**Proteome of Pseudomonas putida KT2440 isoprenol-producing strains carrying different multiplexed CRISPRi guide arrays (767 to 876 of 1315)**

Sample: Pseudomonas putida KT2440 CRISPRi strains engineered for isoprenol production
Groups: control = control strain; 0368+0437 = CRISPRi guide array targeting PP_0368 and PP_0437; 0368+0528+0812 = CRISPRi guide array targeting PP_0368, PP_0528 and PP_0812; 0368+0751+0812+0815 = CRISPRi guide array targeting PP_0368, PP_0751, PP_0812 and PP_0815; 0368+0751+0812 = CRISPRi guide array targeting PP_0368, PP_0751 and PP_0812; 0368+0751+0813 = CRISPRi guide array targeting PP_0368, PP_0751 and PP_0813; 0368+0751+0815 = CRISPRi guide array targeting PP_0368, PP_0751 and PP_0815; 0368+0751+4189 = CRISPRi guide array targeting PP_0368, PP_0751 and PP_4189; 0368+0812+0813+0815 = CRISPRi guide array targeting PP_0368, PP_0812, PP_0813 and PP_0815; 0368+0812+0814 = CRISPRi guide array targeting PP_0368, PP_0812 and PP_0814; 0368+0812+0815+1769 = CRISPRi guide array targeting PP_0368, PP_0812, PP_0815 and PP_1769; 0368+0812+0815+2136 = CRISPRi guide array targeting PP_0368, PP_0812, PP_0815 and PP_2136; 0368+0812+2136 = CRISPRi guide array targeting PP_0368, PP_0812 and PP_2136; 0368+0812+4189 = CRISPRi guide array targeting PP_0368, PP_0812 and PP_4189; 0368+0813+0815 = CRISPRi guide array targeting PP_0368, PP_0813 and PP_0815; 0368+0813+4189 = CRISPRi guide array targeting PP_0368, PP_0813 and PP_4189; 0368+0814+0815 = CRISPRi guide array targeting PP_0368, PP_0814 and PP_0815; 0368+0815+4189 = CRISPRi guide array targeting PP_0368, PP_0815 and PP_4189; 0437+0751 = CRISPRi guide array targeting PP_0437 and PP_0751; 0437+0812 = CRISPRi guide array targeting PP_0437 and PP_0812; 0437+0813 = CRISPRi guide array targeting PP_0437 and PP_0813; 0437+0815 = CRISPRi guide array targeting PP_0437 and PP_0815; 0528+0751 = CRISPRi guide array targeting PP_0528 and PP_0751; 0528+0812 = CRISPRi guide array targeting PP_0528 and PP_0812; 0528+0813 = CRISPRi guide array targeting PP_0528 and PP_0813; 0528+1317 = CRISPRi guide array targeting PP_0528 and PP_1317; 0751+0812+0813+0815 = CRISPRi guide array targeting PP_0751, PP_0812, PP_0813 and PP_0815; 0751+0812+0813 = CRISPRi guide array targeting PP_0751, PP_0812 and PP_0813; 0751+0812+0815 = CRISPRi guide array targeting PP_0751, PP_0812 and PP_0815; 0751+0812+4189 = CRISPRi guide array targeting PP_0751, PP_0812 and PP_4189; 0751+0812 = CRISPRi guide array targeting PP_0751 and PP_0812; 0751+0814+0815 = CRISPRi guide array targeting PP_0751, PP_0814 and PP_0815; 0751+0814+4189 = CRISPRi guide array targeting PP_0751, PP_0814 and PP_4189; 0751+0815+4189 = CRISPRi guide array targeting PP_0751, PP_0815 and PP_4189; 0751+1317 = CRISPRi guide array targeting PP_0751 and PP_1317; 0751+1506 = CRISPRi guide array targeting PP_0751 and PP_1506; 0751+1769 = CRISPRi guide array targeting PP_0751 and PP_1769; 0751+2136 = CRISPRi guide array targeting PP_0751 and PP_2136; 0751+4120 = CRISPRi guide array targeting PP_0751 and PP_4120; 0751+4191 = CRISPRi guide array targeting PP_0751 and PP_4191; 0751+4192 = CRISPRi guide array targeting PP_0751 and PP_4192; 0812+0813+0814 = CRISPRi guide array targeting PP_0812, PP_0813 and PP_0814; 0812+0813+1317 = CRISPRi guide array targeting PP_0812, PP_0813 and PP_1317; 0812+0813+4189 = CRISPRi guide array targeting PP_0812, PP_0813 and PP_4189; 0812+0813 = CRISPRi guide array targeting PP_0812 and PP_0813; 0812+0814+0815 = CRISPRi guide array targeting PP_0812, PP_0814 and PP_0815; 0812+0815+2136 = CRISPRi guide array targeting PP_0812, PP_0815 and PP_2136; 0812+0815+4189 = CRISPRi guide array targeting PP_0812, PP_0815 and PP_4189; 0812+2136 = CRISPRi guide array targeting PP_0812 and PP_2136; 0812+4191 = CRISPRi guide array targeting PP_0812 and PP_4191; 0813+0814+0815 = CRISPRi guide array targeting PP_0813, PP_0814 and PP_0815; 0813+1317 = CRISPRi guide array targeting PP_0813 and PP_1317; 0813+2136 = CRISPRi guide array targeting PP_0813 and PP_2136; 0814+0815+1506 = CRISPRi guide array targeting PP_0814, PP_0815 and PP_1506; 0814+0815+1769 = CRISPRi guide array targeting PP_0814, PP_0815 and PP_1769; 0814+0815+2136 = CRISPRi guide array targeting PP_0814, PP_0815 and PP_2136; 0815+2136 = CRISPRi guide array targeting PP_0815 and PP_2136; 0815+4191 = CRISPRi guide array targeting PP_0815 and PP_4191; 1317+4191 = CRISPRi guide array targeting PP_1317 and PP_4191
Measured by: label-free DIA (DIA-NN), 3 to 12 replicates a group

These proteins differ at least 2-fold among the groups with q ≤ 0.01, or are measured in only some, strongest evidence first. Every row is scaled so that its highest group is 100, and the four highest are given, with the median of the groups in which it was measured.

kdsC (3-deoxy-D-manno-octulosonate 8-phosphate phosphatase KdsC) [Q88P96]: 0368+0812+0815+2136 (100), 0751+0812 (100), 0368+0813+0815 (97), 0368+0751+0812 (96), median of 59 (82); PP_0235 (Peroxidase) [Q88R98]: 1317+4191 (100), 0437+0815 (93), 0814+0815+1506 (92), 0812+0814+0815 (91), median of 59 (66); PP_3582 (RND efflux transporter, outer membrane protein) [Q88GY3]: 0814+0815+1506 (100), 0815+4191 (92), 0815+2136 (61), 0751+4192 (54), median of 42 (28); algB (Alginate biosynthesis transcriptional regulatory protein AlgB) [Q88RJ6]: 0751+4192 (100), 0812+4191 (89), 0815+4191 (88), 0751+0812+0813+0815 (87), median of 59 (61); dfp (Coenzyme A biosynthesis bifunctional protein CoaBC) [Q88C96]: 0751+1317 (100), 0751+4192 (99), 0751+2136 (98), 0368+0751+4189 (95), median of 59 (64); PP_5329 (Phosphate-binding protein) [Q88C54]: 0528+0813 (100), 0528+0812 (89), 0437+0812 (89), 0368+0528+0812 (88), median of 59 (56); PP_0178 (Efflux pump) [Q88RF2]: 0813+1317 (100), 0368+0815+4189 (78), 0368+0812+0815+1769 (77), control (69), median of 59 (38); fruA (protein-N(pi)-phosphohistidine--D-fructose phosphotransferase) [Q88PQ3]: 0751+4120 (100), 0751+1317 (97), 0812+0814+0815 (92), 0751+0812+0813 (88), median of 59 (65); PP_3455 (Multidrug efflux RND membrane fusion protein) [Q88HA5]: 0814+0815+1506 (100), 0815+2136 (56), 0751+1506 (12), 0815+4191 (12), median of 12 (9).
ispA (Farnesyl diphosphate synthase) [Q88QG6]: 0368+0437 (100), 0751+0812 (100), 0437+0751 (98), 0812+2136 (95), median of 55 (67); rsmH (Ribosomal RNA small subunit methyltransferase H) [Q88N84]: 0751+0812+0815 (100), 0812+0814+0815 (89), 0368+0812+0813+0815 (85), 0813+0814+0815 (81), median of 59 (56); map (Methionine aminopeptidase) [Q88MI1]: 0368+0813+4189 (100), 0368+0814+0815 (93), 0812+0813+0814 (90), 0368+0751+0813 (89), median of 59 (52); PP_4249 (KANL3/Tex30 alpha/beta hydrolase-like domain-containing protein) [Q88F50]: 0814+0815+2136 (100), 0751+0814+4189 (98), 0368+0751+0812+0815 (95), 0813+0814+0815 (87), median of 50 (49); murE (UDP-N-acetylmuramoyl-L-alanyl-D-glutamate--2,6-diaminopimelate ligase) [Q88N81]: 0751+0812+0813 (100), 0751+0812+0815 (98), 0815+2136 (96), 0368+0814+0815 (93), median of 59 (68); parC (DNA topoisomerase 4 subunit A) [Q88DB5]: 0815+4191 (100), 0368+0528+0812 (96), 0751+1506 (94), 0528+1317 (86), median of 59 (66); pyrR (Pyrimidine operon regulatory protein/uracil phosphoribosyltransferase) [Q88D31]: 0751+0812 (100), 0751+4120 (100), 0751+1769 (99), 0812+0813 (96), median of 59 (67); PP_0797 (DUF2383 domain-containing protein) [Q88PQ1]: 0751+4191 (100), 0751+4192 (81), 0814+0815+1769 (80), 0437+0751 (72), median of 59 (39); dxr (1-deoxy-D-xylulose 5-phosphate reductoisomerase) [Q88MH4]: 0751+1769 (100), 0528+0813 (91), 0751+0812 (91), 0751+4191 (90), median of 59 (68).
opgH (Glucans biosynthesis glucosyltransferase H) [Q88D04]: 0751+4191 (100), 0751+4192 (97), 0812+4191 (96), 0751+1506 (95), median of 59 (59); hinT (Aminoacyl-adenylate hydrolase/purine nucleoside phosphoramidase) [Q88QR0]: 0437+0812 (100), 0368+0812+0813+0815 (100), 0368+0813+0815 (97), 0751+0814+0815 (91), median of 59 (57); sad-I (NAD+-dependent succinate semialdehyde dehydrogenase) [Q88K05]: 0751+0812+0815 (100), 0437+0812 (69), 0751+0815+4189 (69), 0812+0813 (69), median of 59 (55); PP_0971 (SnoaL-like domain-containing protein) [Q88P82]: 0814+0815+1506 (100), 0751+0812+0815 (93), 0815+2136 (91), 0368+0437 (90), median of 59 (59); PP_5426 (Uncharacterized protein) [A0A140FVX0]: 0528+0813 (100), 0815+2136 (98), 0528+1317 (94), 0368+0751+0812+0815 (91), median of 59 (61); rarA (Replication-associated recombination protein A) [Q88FT0]: 0751+4192 (100), 0813+0814+0815 (94), 0812+0814+0815 (91), 0815+2136 (90), median of 54 (51); mcpQ (Methyl-accepting chemotaxis protein McpQ) [Q88D09]: 0812+2136 (100), 0813+2136 (100), 0528+0813 (99), 0368+0812+2136 (86), median of 59 (53); pth (Peptidyl-tRNA hydrolase) [Q88PX8]: 0368+0812+2136 (100), 0528+0813 (91), 0812+0813+4189 (82), 0528+0812 (80), median of 59 (65); tdcG-II (L-serine dehydratase) [Q88P66]: 0368+0751+0812+0815 (100), 0812+0814+0815 (90), 0528+1317 (83), 0751+0812+0815 (77), median of 39 (21).
PP_4668 (Transcriptional regulator, LysR family) [Q88E00]: 0437+0751 (100), 0814+0815+1769 (89), 0812+0813+4189 (88), 0751+4120 (88), median of 54 (53); mutM (Formamidopyrimidine-DNA glycosylase) [Q88CQ5]: 0751+0812+0815 (100), 0751+0812 (80), 0812+0814+0815 (78), 0368+0751+4189 (77), median of 59 (63); anmK (Anhydro-N-acetylmuramic acid kinase) [Q88QQ4]: 0814+0815+1506 (100), 0368+0813+0815 (95), 0813+1317 (94), 0815+2136 (92), median of 59 (61); PP_1459 (CBS domain protein) [Q88MV9]: 0751+0814+4189 (100), 0814+0815+2136 (98), 0437+0815 (89), 0812+0813+4189 (84), median of 53 (16); curA (NADPH-dependent curcumin/dihydrocurcumin reductase) [Q88K17]: 0813+2136 (100), 0751+1506 (97), 0368+0815+4189 (89), 0815+4191 (84), median of 59 (41); nagZ (Beta-hexosaminidase) [Q88KZ4]: 0812+0815+2136 (100), 0368+0751+0815 (100), 0368+0812+0815+2136 (94), 0368+0751+0812+0815 (91), median of 59 (73); rsmA (Ribosomal RNA small subunit methyltransferase A) [Q88QT6]: 0368+0751+4189 (100), 0812+0813+4189 (100), 0368+0813+4189 (96), 0368+0812+0814 (94), median of 59 (43); PP_5039 (DUF924 domain-containing protein) [Q88CZ0]: 0368+0751+4189 (100), 0751+0814+4189 (92), 0368+0812+0814 (87), 0812+0813+0814 (87), median of 59 (56); ruvA (Holliday junction branch migration complex subunit RuvA) [Q88NJ1]: 0437+0813 (100), 0368+0812+0814 (96), 0812+0813+0814 (94), 0437+0812 (94), median of 37 (72).
PP_1230 (DUF945 domain-containing protein) [Q88NH9]: 0368+0812+0813+0815 (100), 0528+0813 (92), 0368+0813+0815 (92), 0437+0815 (91), median of 59 (73); PP_0592 (Oxidoreductase, short chain dehydrogenase/reductase family) [Q88QA2]: 0528+0751 (100), 0814+0815+1769 (99), 0815+4191 (94), 0813+0814+0815 (90), median of 59 (67); PP_0052 (Beta-lactamase domain protein, putative hydrolase) [Q88RS7]: 0751+0812+0815 (100), 0815+2136 (56), 0751+1506 (52), 0437+0813 (48), median of 59 (28); ftsH (ATP-dependent zinc metalloprotease FtsH) [Q88DV1]: 0368+0751+4189 (100), 0368+0813+4189 (100), 0368+0812+0814 (99), 0368+0814+0815 (98), median of 59 (81); pilH (Protein PilH) [Q88D37]: 0528+1317 (100), 0751+4120 (95), 0528+0813 (84), 0751+0814+4189 (76), median of 59 (51); PP_1134 (FAD-dependent protein C-terminal domain-containing protein) [Q88NS1]: 0751+1506 (100), 0368+0751+4189 (98), 0812+0813+0814 (94), 0751+1317 (92), median of 59 (52); PP_1786 (Glycosyl transferase) [Q88LZ0]: 0368+0813+4189 (100), 0368+0751+4189 (99), 0815+4191 (94), 0814+0815+1506 (87), median of 59 (59); gacS (histidine kinase) [Q88MC3]: 0368+0813+0815 (100), 0815+4191 (95), 0814+0815+1506 (90), 0815+2136 (85), median of 55 (40); PP_5551 (Uncharacterized protein) [A0A140FWA4]: 0528+0751 (100), 0368+0815+4189 (92), 0368+0812+4189 (89), 0812+2136 (86), median of 59 (66).
erpA (Iron-sulfur cluster insertion protein ErpA) [Q88QQ5]: 0814+0815+1769 (100), 0751+1317 (84), 0751+1506 (77), 0437+0751 (70), median of 58 (43); PP_3212 (Rieske 2Fe-2S family protein) [Q88HZ0]: 0812+0813+4189 (100), 0368+0751+0813 (91), 0813+0814+0815 (89), 0751+0815+4189 (89), median of 55 (30); PP_5113 (Predicted Zn-dependent peptidases) [Q88CR7]: 0751+0812+0815 (100), 0751+0812+0813 (84), 0815+2136 (80), 0751+0812+0813+0815 (78), median of 56 (28); PP_4570 (Aspartyl/asparaginy/proline hydroxylase domain-containing protein) [Q88E96]: 0751+0812+0815 (100), 0368+0751+0812 (82), 0368+0812+0814 (75), 0437+0813 (75), median of 59 (56); yciO (Maturation enzyme) [Q88EG5]: 0528+0751 (100), 0528+1317 (86), 0751+0812 (83), 0751+0812+0813 (82), median of 59 (65); murF (UDP-N-acetylmuramoyl-tripeptide--D-alanyl-D-alanine ligase) [Q88N80]: 0751+0812+0815 (100), 0751+0814+0815 (80), 0812+0814+0815 (79), 0813+0814+0815 (71), median of 59 (52); fbpA (Iron(III) iron ABC transporter, periplasmic iron-binding protein) [Q88CI5]: 0368+0813+0815 (100), 0812+0813+1317 (75), 0368+0751+0815 (71), 0812+0815+2136 (71), median of 55 (36); lpxB (Lipid-A-disaccharide synthase) [Q88MG7]: 0812+0815+2136 (100), 0751+1317 (78), 0368+0751+0813 (74), 0812+2136 (69), median of 58 (27); ghrB (2-ketoaldonate reductase / hydroxypyruvate/glyoxylate reductase) [Q88NF1]: 0814+0815+1506 (100), 0814+0815+1769 (91), 0751+1769 (86), 0815+4191 (85), median of 59 (65).
yqeF (Acetyl-CoA acetyltransferase) [Q88E32]: 0751+1506 (100), 0751+0812+0815 (88), 0815+4191 (67), 0751+0812+0813 (67), median of 43 (41); pcaC (4-carboxymuconolactone decarboxylase) [Q88N35]: 0437+0813 (100), 0751+0812+0813 (91), 0368+0751+0812 (90), 0751+4120 (88), median of 34 (50); PP_5057 (Peptidase, M23/M37 family) [Q88CX3]: 1317+4191 (100), 0751+1317 (42), 0751+2136 (29), 0751+0814+4189 (25), median of 19 (16); mnaT (L-amino acid N-acyltransferase) [Q88DH9]: 0751+0812+0815 (100), 0751+0814+0815 (99), 0528+1317 (92), 0751+0812+0813 (91), median of 59 (59); PP_2032 (ATPase) [Q88LA3]: 0814+0815+1506 (100), 0815+2136 (97), 0812+0814+0815 (97), 0751+0815+4189 (87), median of 55 (39); PP_4268 (Nucleoid-associated protein PP_4268) [Q88F31]: 0751+1317 (100), 0437+0751 (91), 0368+0812+2136 (84), 0812+0813+1317 (83), median of 59 (52); PP_1898 (MotA/TolQ/ExbB proton channel family protein) [Q88LN1]: 0368+0751+4189 (100), 0368+0813+4189 (81), 0751+0814+4189 (71), 0812+4191 (66), median of 48 (31); PP_2238 (Metallopeptidase) [Q88KQ2]: 0437+0815 (100), 0812+0815+2136 (98), 0814+0815+2136 (97), 0368+0814+0815 (95), median of 59 (70); cmoM (tRNA 5-carboxymethoxyuridine methyltransferase) [Q88QB6]: 0368+0814+0815 (100), 0368+0751+0815 (96), 0437+0812 (88), 0751+0814+4189 (87), median of 48 (59).
PP_3680 (OLD protein-like TOPRIM domain-containing protein) [Q88GP0]: 0368+0437 (100), 0815+2136 (98), 0437+0812 (98), 0812+0814+0815 (97), median of 59 (78); czcR-I (Two component heavy metal response regulator) [Q88RV0]: 0528+1317 (100), 0528+0751 (99), 0751+4191 (95), 0751+4192 (55), median of 35 (40); atpH (ATP synthase subunit delta) [Q88BX1]: 0751+0812 (100), 0437+0812 (90), 0814+0815+2136 (88), 0528+0812 (88), median of 59 (69); hupN (DNA-binding protein HU, form N) [Q88P78]: 0437+0751 (100), 0437+0813 (90), 0813+2136 (87), 0751+1769 (82), median of 59 (63); PP_0707 (Membrane protein) [Q88PZ1]: 0751+4192 (100), 0812+2136 (95), 1317+4191 (91), 0368+0815+4189 (89), median of 52 (66); PP_1726 (ABC transporter, periplasmic binding protein) [Q88M48]: 0368+0528+0812 (100), 0751+4191 (100), 0815+2136 (99), 0812+0814+0815 (97), median of 59 (75); PP_0772 (Metallo-beta-lactamase family protein) [Q88PS6]: 0751+4192 (100), 0812+0815+4189 (91), 1317+4191 (83), 0812+0813+0814 (80), median of 46 (56); prfB (Peptide chain release factor 2) [A0A140FW22]: 0368+0751+4189 (100), 0368+0812+2136 (88), 0368+0813+4189 (85), 0368+0751+0812 (75), median of 59 (55); darP (Dual-action ribosomal maturation protein DarP) [Q88PA9]: 0437+0813 (100), 0368+0751+0812 (93), 0437+0751 (92), 1317+4191 (91), median of 59 (71).
PP_5332 (Putative glucose-6-phosphate 1-epimerase) [Q88C51]: 0812+0813+0814 (100), 0813+0814+0815 (99), 0751+0812+4189 (99), 0812+0815+2136 (96), median of 59 (55); panB (3-methyl-2-oxobutanoate hydroxymethyltransferase) [Q88DW9]: 0437+0751 (100), 0437+0813 (99), 0437+0812 (86), 0368+0437 (69), median of 59 (54); PP_3669 (Transcriptional regulator, LysR family) [Q88GP9]: 0751+0812+0813 (100), 0751+0812+0815 (92), 0368+0751+0813 (90), 0368+0812+0814 (83), median of 57 (38); ubiG (Ubiquinone biosynthesis O-methyltransferase) [Q88M10]: 0437+0815 (100), 0812+0813+1317 (59), 0368+0812+0815+2136 (50), 0812+0813+4189 (48), median of 59 (30); lipB (Octanoyltransferase) [Q88DM4]: 0751+0812 (100), 0751+0812+0813 (98), 0751+0812+0815 (94), 0437+0751 (92), median of 59 (62); selA (L-seryl-tRNA(Sec) selenium transferase) [Q88QJ8]: 0528+1317 (100), 0528+0812 (88), 0813+1317 (75), control (75), median of 57 (41); ubiX (Flavin prenyltransferase UbiX) [Q88QE6]: 0437+0751 (100), 0368+0812+2136 (93), 0437+0813 (86), 0812+0813 (85), median of 57 (51); PP_3649 (Transcriptional regulator, GntR family) [Q88GR9]: 0368+0814+0815 (100), 0368+0751+0812 (96), 0751+0812 (94), 0751+1769 (94), median of 59 (66); PP_0614 (N-carbamoyl-beta-alanine amidohydrolase/allantoine amidohydrolase 1) [Q88Q81]: 0751+2136 (100), 0751+0812+0815 (81), 0368+0437 (51), 0368+0812+0815+1769 (48), median of 38 (26).
mnmG (tRNA uridine 5-carboxymethylaminomethyl modification enzyme MnmG) [Q88RW8]: 0751+4120 (100), 0751+0812 (95), 0751+1506 (92), 0751+1317 (91), median of 59 (63); PP_4319 (Lipoprotein) [Q88EY2]: 0751+0812+0813 (100), 0751+0812+0813+0815 (100), 0528+1317 (99), 0368+0751+0812 (98), median of 58 (71); lpd (Dihydrolipoyl dehydrogenase) [Q88C17]: 0751+0812+0813 (100), 0815+2136 (97), 0751+0812+0815 (88), 0751+0814+0815 (82), median of 57 (44); ubiH (2-octaprenyl-6-methoxyphenyl hydroxylase) [Q88CI2]: 0813+1317 (100), 0368+0815+4189 (89), 0751+4192 (83), 0368+0751+0812+0815 (81), median of 56 (62); yrpB (Propionate 3-nitronate monooxygenase) [Q88G98]: 0812+0813+4189 (100), 0751+4191 (92), 0368+0528+0812 (92), 0751+0812+0815 (91), median of 59 (65); rimO (Ribosomal protein uS12 methylthiotransferase RimO) [Q88NL0]: 0368+0813+4189 (100), 0368+0437 (96), 0437+0812 (94), 0368+0751+0812 (92), median of 59 (51); apeB (Probable M18 family aminopeptidase 2) [Q88M44]: 0815+2136 (100), 0368+0812+0813+0815 (100), 0368+0751+0815 (98), 0812+0814+0815 (95), median of 59 (67); PP_4594 (Cystathionine gamma-synthase) [Q88E72]: 0812+0813 (100), 0368+0814+0815 (87), 0368+0528+0812 (86), 0368+0751+0812 (76), median of 56 (47); ribA (GTP cyclohydrolase-2) [Q88QH1]: 0751+4192 (100), 0751+2136 (89), 0751+1317 (88), 0751+0812+0815 (79), median of 59 (59).
PP_4981 (UPF0312 protein PP_4981) [Q88D47]: 0368+0812+0813+0815 (100), 0528+0812 (98), 0528+0813 (98), 0812+0813+0814 (98), median of 59 (74); ptxB (Phosphonate transport system-binding protein) [Q88PM6]: 0437+0813 (100), 0812+0813 (95), 0751+0812 (89), 0751+0812+0815 (88), median of 59 (62); PP_0412 (Polyamine ABC transporter, periplasmic polyamine-binding protein) [Q88QS6]: 0751+0812+0813 (100), 0528+0813 (95), 0813+2136 (93), 0812+0813+0814 (85), median of 59 (59); coaD (Phosphopantetheine adenylyltransferase) [Q88CQ7]: 0437+0813 (100), 0437+0751 (84), 0528+0751 (82), 0528+0812 (81), median of 59 (63); folK (2-amino-4-hydroxy-6-hydroxymethyldihydropteridine pyrophosphokinase) [Q88DX0]: 0368+0751+0812+0815 (100), 0751+1317 (99), 0812+2136 (98), 0528+1317 (97), median of 39 (39); PP_4405 (diguanylate cyclase) [Q88EP8]: 0751+0812+0813 (100), 0815+4191 (97), 0368+0812+0815+1769 (68), 0751+0812+0815 (57), median of 21 (42); PP_1658 (Nucleoprotein/polynucleotide-associated enzyme) [Q88MB6]: 0751+1317 (100), 0751+2136 (92), 0437+0751 (90), 0437+0812 (82), median of 58 (65); PP_1122 (OmpA family protein) [Q88NT2]: 0814+0815+2136 (100), 0437+0815 (91), 0368+0751+0815 (90), 0528+0813 (85), median of 52 (44); topA (DNA topoisomerase 1) [Q88KZ9]: 0751+1506 (100), 0437+0812 (99), 0815+4191 (97), 0437+0751 (95), median of 59 (76).
PP_2320 (L,D-TPase catalytic domain-containing protein) [Q88KH0]: 0812+4191 (100), 0751+4191 (95), 0751+4192 (92), 0751+1506 (92), median of 59 (66); PP_1980 (Acyl-CoA thioesterase) [Q88LF3]: 0814+0815+1506 (100), 0815+2136 (96), 0813+0814+0815 (95), 0812+0815+2136 (94), median of 58 (54); PP_3406 (Acetyltransferase, GNAT family) [Q88HF3]: 0814+0815+1506 (100), 0812+4191 (87), 0815+4191 (73), 0751+1506 (71), median of 59 (43); yhdX (Amino acid ABC transporter-permease subunit) [Q88NB4]: 0812+0813+0814 (100), 0812+0813+4189 (92), 0368+0751+0813 (91), 0812+0815+2136 (90), median of 59 (59); def1 (Peptide deformylase 1) [Q88RR1]: 0368+0751+4189 (100), 0528+0813 (100), 0437+0751 (95), 0751+4120 (93), median of 59 (73); PP_3404 (AB hydrolase-1 domain-containing protein) [Q88HF5]: 0815+4191 (100), 0814+0815+1506 (97), 0751+1506 (90), 0812+4191 (88), median of 59 (55); mucB (Sigma factor AlgU regulatory protein MucB) [Q88MY9]: 0751+0812+0815 (100), 0751+0812+0813 (91), 0812+0813+0814 (88), 0751+0814+4189 (87), median of 59 (64); PP_3138 (VirK domain protein) [Q88I63]: 0751+4191 (100), 0813+0814+0815 (95), 0812+0813+0814 (93), 0437+0815 (90), median of 49 (57); gltJ (Glutamate / aspartate ABC transporter-permease subunit) [Q88NY3]: 0368+0812+0814 (100), 0751+0814+0815 (85), 0368+0814+0815 (85), 0368+0815+4189 (82), median of 59 (64).
PP_4345 (Transcriptional regulator, GntR family) [Q88EV7]: 0368+0751+0812 (100), 0812+0813+4189 (95), 0437+0751 (89), 0368+0813+4189 (88), median of 48 (50); PP_4316 (D-isomer specific 2-hydroxyacid dehydrogenase family protein) [Q88EY4]: 0751+0814+0815 (100), 0368+0751+0815 (97), 0813+0814+0815 (96), 0368+0812+0815+2136 (92), median of 59 (62).